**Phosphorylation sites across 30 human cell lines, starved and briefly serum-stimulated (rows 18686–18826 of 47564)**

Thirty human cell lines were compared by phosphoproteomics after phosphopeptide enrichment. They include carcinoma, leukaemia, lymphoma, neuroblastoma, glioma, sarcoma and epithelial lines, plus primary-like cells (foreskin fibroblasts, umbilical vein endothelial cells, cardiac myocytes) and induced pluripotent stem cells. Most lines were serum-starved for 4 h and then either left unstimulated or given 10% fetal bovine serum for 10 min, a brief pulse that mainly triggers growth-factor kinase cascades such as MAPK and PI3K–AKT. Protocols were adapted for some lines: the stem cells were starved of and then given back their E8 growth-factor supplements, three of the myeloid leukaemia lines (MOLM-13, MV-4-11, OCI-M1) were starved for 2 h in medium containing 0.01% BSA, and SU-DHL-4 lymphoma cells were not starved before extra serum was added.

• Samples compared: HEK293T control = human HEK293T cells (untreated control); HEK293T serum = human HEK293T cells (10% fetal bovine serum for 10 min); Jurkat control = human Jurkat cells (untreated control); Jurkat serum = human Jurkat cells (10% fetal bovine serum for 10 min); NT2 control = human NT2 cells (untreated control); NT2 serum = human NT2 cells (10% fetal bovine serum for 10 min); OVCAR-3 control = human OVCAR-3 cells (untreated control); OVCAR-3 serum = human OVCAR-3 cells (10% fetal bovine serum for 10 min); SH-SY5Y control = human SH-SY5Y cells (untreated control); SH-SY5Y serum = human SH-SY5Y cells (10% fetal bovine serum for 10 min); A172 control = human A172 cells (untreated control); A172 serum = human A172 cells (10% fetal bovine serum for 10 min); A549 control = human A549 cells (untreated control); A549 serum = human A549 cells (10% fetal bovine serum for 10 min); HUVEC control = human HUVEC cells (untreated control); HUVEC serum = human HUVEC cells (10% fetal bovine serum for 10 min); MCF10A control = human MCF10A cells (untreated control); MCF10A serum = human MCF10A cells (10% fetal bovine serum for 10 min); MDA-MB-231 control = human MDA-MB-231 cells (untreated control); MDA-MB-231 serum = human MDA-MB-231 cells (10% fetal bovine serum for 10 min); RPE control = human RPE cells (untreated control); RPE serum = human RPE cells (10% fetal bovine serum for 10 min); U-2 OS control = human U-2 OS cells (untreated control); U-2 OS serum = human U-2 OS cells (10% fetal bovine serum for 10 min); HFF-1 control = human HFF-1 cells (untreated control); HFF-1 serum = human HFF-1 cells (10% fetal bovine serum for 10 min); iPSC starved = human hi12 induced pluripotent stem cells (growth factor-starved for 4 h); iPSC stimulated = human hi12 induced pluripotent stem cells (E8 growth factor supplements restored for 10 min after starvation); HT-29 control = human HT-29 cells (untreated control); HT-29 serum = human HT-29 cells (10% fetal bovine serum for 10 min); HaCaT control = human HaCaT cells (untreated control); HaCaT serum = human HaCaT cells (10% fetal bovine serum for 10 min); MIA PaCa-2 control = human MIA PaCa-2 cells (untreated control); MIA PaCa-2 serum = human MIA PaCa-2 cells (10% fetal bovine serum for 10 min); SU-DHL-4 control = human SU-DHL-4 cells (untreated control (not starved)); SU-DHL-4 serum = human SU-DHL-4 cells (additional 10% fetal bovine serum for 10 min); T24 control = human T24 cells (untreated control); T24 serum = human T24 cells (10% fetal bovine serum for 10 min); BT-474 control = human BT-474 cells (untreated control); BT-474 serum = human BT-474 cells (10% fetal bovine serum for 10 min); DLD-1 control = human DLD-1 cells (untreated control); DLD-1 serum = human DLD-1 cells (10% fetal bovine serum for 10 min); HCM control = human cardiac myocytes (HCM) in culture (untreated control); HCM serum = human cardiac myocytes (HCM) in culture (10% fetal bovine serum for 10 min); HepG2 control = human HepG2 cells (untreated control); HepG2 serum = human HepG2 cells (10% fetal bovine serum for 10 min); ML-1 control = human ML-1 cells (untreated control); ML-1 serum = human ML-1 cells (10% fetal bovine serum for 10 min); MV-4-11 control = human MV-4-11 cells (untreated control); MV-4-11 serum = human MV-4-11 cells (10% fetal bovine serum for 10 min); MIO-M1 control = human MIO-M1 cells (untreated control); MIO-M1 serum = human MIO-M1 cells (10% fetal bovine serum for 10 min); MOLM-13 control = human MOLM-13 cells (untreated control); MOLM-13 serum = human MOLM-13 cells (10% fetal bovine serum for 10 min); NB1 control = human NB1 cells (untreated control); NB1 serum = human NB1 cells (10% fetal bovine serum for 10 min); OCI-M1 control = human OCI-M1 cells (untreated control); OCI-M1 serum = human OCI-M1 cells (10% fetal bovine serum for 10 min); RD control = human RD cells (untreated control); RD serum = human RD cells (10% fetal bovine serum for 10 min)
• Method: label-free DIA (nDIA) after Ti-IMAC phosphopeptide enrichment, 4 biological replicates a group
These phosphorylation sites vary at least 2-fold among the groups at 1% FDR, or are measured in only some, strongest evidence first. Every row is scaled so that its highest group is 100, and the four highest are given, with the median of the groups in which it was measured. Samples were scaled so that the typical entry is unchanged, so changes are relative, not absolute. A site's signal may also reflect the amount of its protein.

| gene | site | accession | levels |
| --- | --- | --- | --- |
| JAKMIP2 | S278 | Q96AA8 | RD control (100), RD serum (92), SH-SY5Y control (83), SH-SY5Y serum (60), median of 14 (15) |
| SREBF2 | S1098 | Q12772 | Jurkat control (100), Jurkat serum (91), BT-474 control (82), BT-474 serum (71), median of 26 (17) |
| LARP1 | S548 | Q6PKG0 | MCF10A serum (100), iPSC stimulated (71), MIA PaCa-2 control (69), MIA PaCa-2 serum (67), median of 60 (30) |
| GAB1 | S551 | Q13480 | RPE serum (100), MCF10A serum (96), HFF-1 serum (76), HCM serum (74), median of 54 (28) |
| ARCN1 | S244 | P48444 | HCM serum (100), HCM control (85), HepG2 serum (55), RD control (49), median of 28 (8) |
| TRMT13 | S7 | Q9NUP7 | HEK293T control (100), HEK293T serum (71), OVCAR-3 control (67), OVCAR-3 serum (58), median of 20 (41) |
| TMEM200A | S19 | Q86VY9 | DLD-1 control (100), DLD-1 serum (89), HCM serum (26), HCM control (19), median of 16 (10) |
| TMEM200A | S22 | Q86VY9 | DLD-1 control (100), DLD-1 serum (89), HCM serum (26), HCM control (19), median of 16 (10) |
| TCOF1 | T173 | Q13428 | A172 serum (100), iPSC stimulated (73), T24 control (69), A172 control (61), median of 36 (15) |
| MACF1 | T7281 | Q9UPN3 | ML-1 serum (100), A172 control (91), BT-474 serum (87), HUVEC control (86), median of 48 (38) |
| PRKAR2A | S99 | P13861 | U-2 OS serum (100), HUVEC serum (58), MDA-MB-231 serum (53), A172 serum (52), median of 58 (12) |
| KIDINS220 | S1362 | Q9ULH0 | NB1 serum (100), NB1 control (94), ML-1 serum (75), NT2 control (75), median of 26 (45) |
| SLC38A7 | S28 | Q9NVC3 | ML-1 serum (100), MIO-M1 serum (86), HCM serum (83), ML-1 control (76), median of 58 (17) |
| CDCA5 | T159 | Q96FF9 | BT-474 serum (100), BT-474 control (94), T24 control (60), iPSC stimulated (44), median of 40 (15) |
| NCK2 | Y110 | O43639 | OCI-M1 serum (100), OCI-M1 control (87), MOLM-13 serum (83), iPSC stimulated (81), median of 46 (21) |
| SYNRG | S1075 | Q9UMZ2 | SU-DHL-4 serum (100), SU-DHL-4 control (86), HT-29 serum (75), HT-29 control (62), median of 20 (24) |
| SENP3 | T353 | Q9H4L4 | MIA PaCa-2 control (100), A549 control (62), iPSC stimulated (57), DLD-1 serum (49), median of 32 (21) |
| DSP | S22 | P15924 | HaCaT control (100), HaCaT serum (66), HT-29 serum (19), HT-29 control (14), median of 14 (3) |
| NCAPD2 | S1310 | Q15021 | SU-DHL-4 control (100), SU-DHL-4 serum (88), T24 control (55), NT2 control (52), median of 36 (20) |
| GOLM2 | S233 | Q6P4E1 | HFF-1 control (100), RPE control (85), HFF-1 serum (73), RPE serum (69), median of 32 (24) |
| GMNN | S64 | O75496 | OCI-M1 serum (100), HEK293T control (84), MOLM-13 control (79), HEK293T serum (66), median of 50 (19) |
| MAML3 | S351 | Q96JK9 | SH-SY5Y control (100), SH-SY5Y serum (84), A549 serum (27), HT-29 control (27), median of 26 (9) |
| MATR3 | T150 | P43243 | HCM serum (100), MIO-M1 serum (99), T24 serum (77), RPE serum (64), median of 44 (32) |
| FAM169A | T489 | Q9Y6X4 | HepG2 serum (100), HepG2 control (91), MCF10A control (10), iPSC stimulated (10), median of 20 (3) |
| LARP1 | Y777 | Q6PKG0 | A172 serum (100), SH-SY5Y control (76), A172 control (70), MCF10A serum (53), median of 14 (11) |
| RAB11FIP3 | S102 | O75154 | BT-474 serum (100), Jurkat serum (76), Jurkat control (65), BT-474 control (65), median of 36 (19) |
| ADAM17 | S723 | P78536 | ML-1 control (100), HUVEC serum (73), ML-1 serum (57), HCM control (46), median of 24 (14) |
| ESAM | S336 | Q96AP7 | MDA-MB-231 control (100), HUVEC serum (44), MDA-MB-231 serum (27), HUVEC control (19), median of 6 (19) |
| LZTS1 | T102 | Q9Y250 | RD serum (100), RD control (94), NB1 control (25), NT2 serum (13), median of 18 (3) |
| MED1 | S238 | Q15648 | BT-474 serum (100), BT-474 control (100), Jurkat control (41), Jurkat serum (39), median of 38 (11) |
| ARID1A | S1134 | O14497 | NT2 control (100), MV-4-11 serum (95), MV-4-11 control (90), NT2 serum (80), median of 58 (33) |
| MADD | S1059 | Q8WXG6 | NB1 serum (100), NB1 control (93), HaCaT control (26), BT-474 serum (26), median of 60 (13) |
| MTFR2 | S328 | Q6P444 | Jurkat serum (100), Jurkat control (56), MOLM-13 serum (55), OCI-M1 serum (53), median of 22 (11) |
| ZFC3H1 | S1046 | O60293 | SU-DHL-4 control (100), MIA PaCa-2 serum (97), SU-DHL-4 serum (77), MCF10A serum (73), median of 60 (28) |
| PKP3 | S180 | Q9Y446 | MCF10A control (100), HaCaT control (88), MCF10A serum (85), HaCaT serum (80), median of 28 (26) |
| UBQLN4 | S270 | Q9NRR5 | A172 control (100), A172 serum (87), SH-SY5Y control (68), HCM control (67), median of 44 (24) |
| SSH2 | T1422 | Q76I76 | A172 control (100), A172 serum (88), SU-DHL-4 control (80), SU-DHL-4 serum (77), median of 60 (18) |
| ZNF687 | S519 | Q8N1G0 | NT2 control (100), HEK293T control (88), NT2 serum (77), DLD-1 control (76), median of 58 (24) |
| TRPM7 | S1567 | Q96QT4 | MIO-M1 serum (100), MIO-M1 control (97), HCM control (70), HCM serum (59), median of 58 (12) |
| DIS3L | S989 | Q8TF46 | MDA-MB-231 serum (100), MDA-MB-231 control (92), HEK293T serum (86), NB1 serum (69), median of 50 (15) |
| RB1 | S788 | P06400 | Jurkat control (100), Jurkat serum (97), MDA-MB-231 control (88), MDA-MB-231 serum (86), median of 56 (27) |
| RB1 | S780 | P06400 | Jurkat control (100), Jurkat serum (96), MDA-MB-231 serum (86), MDA-MB-231 control (83), median of 56 (27) |
| RIN1 | S291 | Q13671 | MIA PaCa-2 serum (100), HaCaT serum (67), T24 control (60), MIA PaCa-2 control (54), median of 16 (12) |
| SBNO1 | S811 | A3KN83 | MIA PaCa-2 serum (100), MIA PaCa-2 control (65), MDA-MB-231 serum (56), MDA-MB-231 control (54), median of 46 (14) |
| CHD7 | S2272 | Q9P2D1 | SH-SY5Y serum (100), SH-SY5Y control (91), NT2 serum (89), NT2 control (63), median of 34 (17) |
| NUMA1 | S1225 | Q14980 | MCF10A control (100), MCF10A serum (96), RPE control (46), MDA-MB-231 control (39), median of 60 (16) |
| KIRREL1 | S692 | Q96J84 | MIO-M1 control (100), MIO-M1 serum (56), RD control (56), HFF-1 serum (51), median of 12 (29) |
| CABLES1 | S168 | Q8TDN4 | BT-474 serum (100), BT-474 control (93), HT-29 serum (76), T24 control (68), median of 52 (24) |
| FAM83G | S616 | A6ND36 | A549 control (100), DLD-1 control (65), HepG2 serum (56), HepG2 control (56), median of 30 (17) |
| FNIP1 | S760 | Q8TF40 | OCI-M1 serum (100), U-2 OS serum (76), RPE serum (73), OCI-M1 control (71), median of 52 (14) |
| HIVEP1 | S670 | P15822 | MDA-MB-231 control (100), BT-474 control (94), MIA PaCa-2 control (61), HepG2 control (55), median of 32 (15) |
| EIF4EBP2 | T82 | Q13542 | Jurkat control (100), Jurkat serum (47), BT-474 control (22), iPSC stimulated (22), median of 20 (9) |
| STXBP5 | S1131 | Q5T5C0 | HFF-1 serum (100), HCM serum (93), HCM control (58), HFF-1 control (46), median of 14 (15) |
| CHAMP1 | S427 and/or S432 and/or S436 | Q96JM3 | iPSC starved (100), SH-SY5Y control (94), iPSC stimulated (85), NT2 control (77), median of 60 (35) |
| POM121C | S370 | A8CG34 | MIO-M1 serum (100), HEK293T control (72), Jurkat control (59), HEK293T serum (54), median of 58 (25) |
| DNAAF2 | S467 | Q9NVR5 | OVCAR-3 control (100), OVCAR-3 serum (96), ML-1 serum (79), ML-1 control (77), median of 40 (24) |
| DDX39A | S37 | O00148 | Jurkat control (100), SU-DHL-4 control (72), SU-DHL-4 serum (69), OCI-M1 control (68), median of 60 (22) |
| IKBKB | S4 | O14920 | MOLM-13 control (100), RPE control (84), MOLM-13 serum (71), MV-4-11 serum (57), median of 16 (19) |
| KIRREL1 | T703 | Q96J84 | MIO-M1 control (100), HFF-1 control (76), HCM control (61), RD control (19), median of 16 (5) |
| KMT2D | Y2299 | O14686 | SH-SY5Y serum (100), OCI-M1 serum (80), Jurkat serum (74), OCI-M1 control (70), median of 46 (34) |
| TGS1 | S412 | Q96RS0 | NT2 serum (100), Jurkat serum (82), Jurkat control (58), SH-SY5Y serum (54), median of 46 (12) |
| ANKRD17 | S1696 | O75179 | HEK293T serum (100), HEK293T control (81), T24 control (81), MOLM-13 serum (78), median of 58 (25) |
| SYNE2 | T6500 | Q8WXH0 | OVCAR-3 control (100), OVCAR-3 serum (86), T24 control (12), iPSC stimulated (10), median of 14 (7) |
| PPFIBP1 | S571 | Q86W92 | OVCAR-3 control (100), OVCAR-3 serum (56), MIO-M1 control (52), MIO-M1 serum (30), median of 30 (12) |
| ALDOA | S46 | P04075 | MCF10A control (100), HCM serum (93), MIO-M1 serum (92), HFF-1 serum (85), median of 60 (20) |
| NUP214 | T1203 | P35658 | HCM serum (100), iPSC stimulated (98), HepG2 serum (79), NB1 serum (78), median of 40 (43) |
| MIS18BP1 | T702 | Q6P0N0 | iPSC stimulated (100), OCI-M1 serum (99), iPSC starved (89), MDA-MB-231 serum (86), median of 44 (29) |
| CUSTOS | T182 | Q96C57 | BT-474 control (100), BT-474 serum (92), MDA-MB-231 serum (<1), MDA-MB-231 control (<1), median of 6 (<1) |
| BOD1L1 | S635 | Q8NFC6 | HCM serum (100), MIO-M1 serum (89), A549 serum (83), RPE serum (76), median of 60 (32) |
| HMGCR | T409 | P04035 | iPSC stimulated (100), iPSC starved (97), Jurkat serum (75), Jurkat control (71), median of 16 (24) |
| CCDC92 | S179 | Q53HC0 | HCM control (100), HCM serum (65), HFF-1 control (36), NB1 serum (20), median of 12 (10) |
| VANGL1 | S523 | Q8TAA9 | HaCaT control (100), HaCaT serum (95), OVCAR-3 serum (25), OVCAR-3 control (19), median of 18 (9) |
| NUP188 | S1523 | Q5SRE5 | HepG2 serum (100), HepG2 control (94), MIO-M1 serum (86), MIO-M1 control (80), median of 60 (27) |
| SMAD3 | S416 | P84022 | T24 control (100), T24 serum (78), ML-1 control (65), A549 serum (55), median of 20 (26) |
| FXR2 | S504 | P51116 | HCM serum (100), MIO-M1 serum (94), A172 serum (91), ML-1 serum (71), median of 42 (16) |
| WDR6 | S514 | Q9NNW5 | MIO-M1 serum (100), ML-1 control (100), ML-1 serum (94), T24 control (85), median of 32 (18) |
| QSER1 | S931 | Q2KHR3 | iPSC starved (100), iPSC stimulated (88), NT2 serum (85), NT2 control (79), median of 60 (25) |
| CNDP2 | S58 | Q96KP4 | MCF10A control (100), MCF10A serum (78), BT-474 control (76), BT-474 serum (67), median of 60 (18) |
| NRBP2 | T411 | Q9NSY0 | HCM control (100), HFF-1 serum (98), HFF-1 control (98), HUVEC serum (98), median of 42 (9) |
| DOCK10 | S1289 | Q96BY6 | HCM control (100), HCM serum (49), RD serum (47), RD control (42), median of 18 (20) |
| GPATCH8 | S981 | Q9UKJ3 | SU-DHL-4 control (100), SU-DHL-4 serum (71), HaCaT control (34), HepG2 control (32), median of 40 (8) |
| PTPRA | T197 | P18433 | MV-4-11 serum (100), MV-4-11 control (89), iPSC starved (64), MCF10A control (63), median of 26 (23) |
| SH2D5 | S411 | Q6ZV89 | HFF-1 serum (100), iPSC starved (30), HFF-1 control (24), iPSC stimulated (23), median of 20 (7) |
| MAGEE1 | S467 | Q9HCI5 | MIO-M1 control (100), MIO-M1 serum (97), NB1 control (93), NB1 serum (86), median of 34 (17) |
| ZNF106 | S878 | Q9H2Y7 | Jurkat serum (100), Jurkat control (95), iPSC stimulated (77), iPSC starved (59), median of 20 (31) |
| RPS6KC1 | Y307 | Q96S38 | HFF-1 control (100), MIA PaCa-2 serum (72), A172 serum (68), MIA PaCa-2 control (68), median of 36 (21) |
| NUP214 | S1894 | P35658 | HCM serum (100), HCM control (53), U-2 OS serum (47), MCF10A serum (35), median of 32 (5) |
| PAK3 | S154 | O75914 | ML-1 serum (100), ML-1 control (86), NB1 serum (45), NB1 control (37), median of 12 (11) |
| ZKSCAN2 | S600 | Q63HK3 | HepG2 control (100), iPSC stimulated (99), iPSC starved (86), HEK293T control (78), median of 32 (12) |
| RBM12B | S575 | Q8IXT5 | NB1 control (100), OCI-M1 serum (84), OCI-M1 control (73), NB1 serum (68), median of 60 (24) |
| RFFL | S240 | Q8WZ73 | A549 control (100), A549 serum (96), MIA PaCa-2 serum (62), HepG2 serum (62), median of 60 (27) |
| TICRR | S1314 | Q7Z2Z1 | MOLM-13 control (100), MOLM-13 serum (89), RD control (82), RD serum (81), median of 46 (25) |
| PRKAR1A | S83 | P10644 | HFF-1 control (100), HFF-1 serum (90), HCM control (79), HCM serum (79), median of 60 (30) |
| LRRC47 | S431 | Q8N1G4 | iPSC starved (100), HaCaT control (65), HaCaT serum (61), OVCAR-3 control (60), median of 34 (17) |
| POLR2A | S1850 | P24928 | HT-29 control (100), HT-29 serum (96), HEK293T control (73), MIO-M1 control (68), median of 12 (54) |
| AHNAK | S5310 | Q09666 | MIO-M1 serum (100), HCM control (66), HFF-1 serum (43), ML-1 serum (33), median of 22 (7) |
| CIC | S1630 | Q96RK0 | HFF-1 serum (100), HFF-1 control (94), U-2 OS serum (56), RPE serum (47), median of 60 (18) |
| PRRC2C | S785 | Q9Y520 | HCM control (100), HCM serum (44), NT2 serum (32), NT2 control (15), median of 22 (7) |
| SNX33 | S73 | Q8WV41 | HCM serum (100), A172 control (95), HCM control (93), A172 serum (89), median of 12 (65) |
| SLC38A4 | T54 | Q969I6 | RD control (100), RD serum (93), iPSC starved (6), iPSC stimulated (6), median of 8 (3) |
| RABGAP1 | S56 | Q9Y3P9 | HUVEC serum (100), Jurkat control (44), BT-474 control (28), Jurkat serum (27), median of 14 (7) |
| ALDOA | T9 | P04075 | MIA PaCa-2 serum (100), MIA PaCa-2 control (85), HaCaT serum (73), HaCaT control (69), median of 60 (22) |
| TRPM7 | S101 | Q96QT4 | HaCaT control (100), HaCaT serum (88), SH-SY5Y serum (64), SH-SY5Y control (62), median of 54 (15) |
| RASAL3 | S944 | Q86YV0 | MV-4-11 serum (100), MV-4-11 control (85), Jurkat serum (61), Jurkat control (45), median of 10 (35) |
| FCHSD2 | S646 | O94868 | HFF-1 serum (100), HFF-1 control (71), NB1 serum (69), HepG2 serum (69), median of 60 (18) |
| VPS51 | S649 | Q9UID3 | HCM serum (100), MIO-M1 serum (94), HCM control (81), HFF-1 serum (78), median of 30 (23) |
| TAF10 | S44 | Q12962 | HaCaT serum (100), HT-29 control (77), HaCaT control (71), HT-29 serum (59), median of 30 (15) |
| PHLDB1 | T1223 | Q86UU1 | HFF-1 serum (100), HCM serum (64), MIO-M1 serum (57), A172 serum (54), median of 32 (5) |
| KLF3 | S111 | P57682 | HT-29 control (100), HT-29 serum (75), MCF10A serum (72), MCF10A control (71), median of 54 (14) |
| WDR59 | S822 | Q6PJI9 | U-2 OS serum (100), MV-4-11 serum (81), iPSC stimulated (78), U-2 OS control (75), median of 48 (15) |
| RPS29 | S9 | P62273 | HCM serum (100), HCM control (88), HFF-1 control (67), MIO-M1 serum (67), median of 58 (25) |
| MICALL1 | S273 | Q8N3F8 | HaCaT control (100), HaCaT serum (93), U-2 OS control (68), HEK293T control (64), median of 60 (25) |
| NUP214 | T416 | P35658 | ML-1 serum (100), MDA-MB-231 serum (99), MIA PaCa-2 control (83), MOLM-13 serum (81), median of 50 (46) |
| ANKLE2 | S914 | Q86XL3 | Jurkat control (100), Jurkat serum (100), T24 control (99), BT-474 serum (92), median of 54 (43) |
| DBN1 | S7 | Q16643 | HFF-1 control (100), HFF-1 serum (89), HUVEC control (88), HUVEC serum (78), median of 54 (31) |
| PLEKHM3 | S489 | Q6ZWE6 | HCM control (100), HFF-1 control (92), HepG2 control (79), HT-29 control (77), median of 26 (27) |
| AATF | S155 | Q9NY61 | HepG2 control (100), HepG2 serum (82), A549 serum (70), A549 control (68), median of 28 (15) |
| DOCK4 | S1750 | Q8N1I0 | MDA-MB-231 control (100), MDA-MB-231 serum (96), OVCAR-3 control (71), T24 control (60), median of 22 (8) |
| PKP3 | T86 | Q9Y446 | HaCaT serum (100), MCF10A serum (79), DLD-1 control (73), DLD-1 serum (71), median of 26 (24) |
| CABLES1 | S311 | Q8TDN4 | HaCaT serum (100), MCF10A control (94), HT-29 serum (85), HepG2 control (81), median of 42 (28) |
| TCOF1 | S111 | Q13428 | DLD-1 control (100), DLD-1 serum (100), MCF10A control (89), iPSC stimulated (86), median of 58 (44) |
| HECTD1 | T1760 | Q9ULT8 | HEK293T serum (100), A172 serum (89), A172 control (80), HEK293T control (73), median of 40 (19) |
| KARS1 | S596 | Q15046 | Jurkat control (100), Jurkat serum (93), OCI-M1 control (59), OCI-M1 serum (50), median of 28 (16) |
| BZW1 | S12 | Q7L1Q6 | HCM control (100), RD serum (69), HCM serum (66), RD control (64), median of 36 (21) |
| NEIL3 | S450 | Q8TAT5 | Jurkat control (100), A549 serum (92), Jurkat serum (91), MOLM-13 serum (85), median of 30 (22) |
| FAHD1 | S54 | Q6P587 | HUVEC control (100), HUVEC serum (96), RPE control (73), HFF-1 control (70), median of 28 (22) |
| DBP | T21 | Q10586 | MIA PaCa-2 control (100), U-2 OS serum (95), MIA PaCa-2 serum (80), U-2 OS control (77), median of 36 (28) |
| NELFE | S51 | P18615 | MCF10A serum (100), U-2 OS serum (64), HFF-1 serum (54), MV-4-11 control (48), median of 60 (20) |
| EEF1A1 | T432 | P68104 | HCM control (100), HCM serum (81), MOLM-13 control (68), MV-4-11 serum (49), median of 14 (18) |
| AMMECR1L | S87 | Q6DCA0 | U-2 OS serum (100), MCF10A serum (95), HUVEC serum (93), DLD-1 serum (82), median of 60 (21) |
| GATA3 | S110 | P23771 | NB1 serum (100), SH-SY5Y serum (54), SH-SY5Y control (45), NB1 control (36), median of 12 (10) |
| GATAD2B | T120 | Q8WXI9 | NB1 control (100), NB1 serum (98), HEK293T control (68), A172 control (68), median of 60 (28) |
| VAMP8 | T48 | Q9BV40 | MOLM-13 control (100), SU-DHL-4 control (86), MOLM-13 serum (80), SU-DHL-4 serum (71), median of 20 (5) |
| BCR | S354 | P11274 | HUVEC serum (100), HUVEC control (95), ML-1 serum (43), RPE serum (42), median of 58 (12) |
| CDK13 | S1048 | Q14004 | SU-DHL-4 serum (100), SU-DHL-4 control (97), BT-474 control (68), MV-4-11 control (57), median of 44 (11) |
| NPM1 | S70 | P06748 | A549 control (100), MIA PaCa-2 control (92), A549 serum (90), MCF10A serum (86), median of 60 (36) |
| TIAM1 | S711 | Q13009 | MDA-MB-231 serum (100), MDA-MB-231 control (80), OVCAR-3 serum (33), OVCAR-3 control (26), median of 24 (6) |
| MTX2 | S2 | O75431 | MDA-MB-231 serum (100), SU-DHL-4 serum (86), SU-DHL-4 control (45), MCF10A serum (24), median of 36 (10) |
| CEP350 | S1818 | Q5VT06 | HaCaT serum (100), HaCaT control (89), MIA PaCa-2 serum (64), HEK293T control (57), median of 60 (25) |
| PAK2 | S42 | Q13177 | HFF-1 serum (100), MIO-M1 serum (84), MDA-MB-231 serum (76), MDA-MB-231 control (70), median of 58 (18) |
| TANK | T213 | Q92844 | HT-29 serum (100), HT-29 control (98), ML-1 control (55), OVCAR-3 serum (52), median of 36 (24) |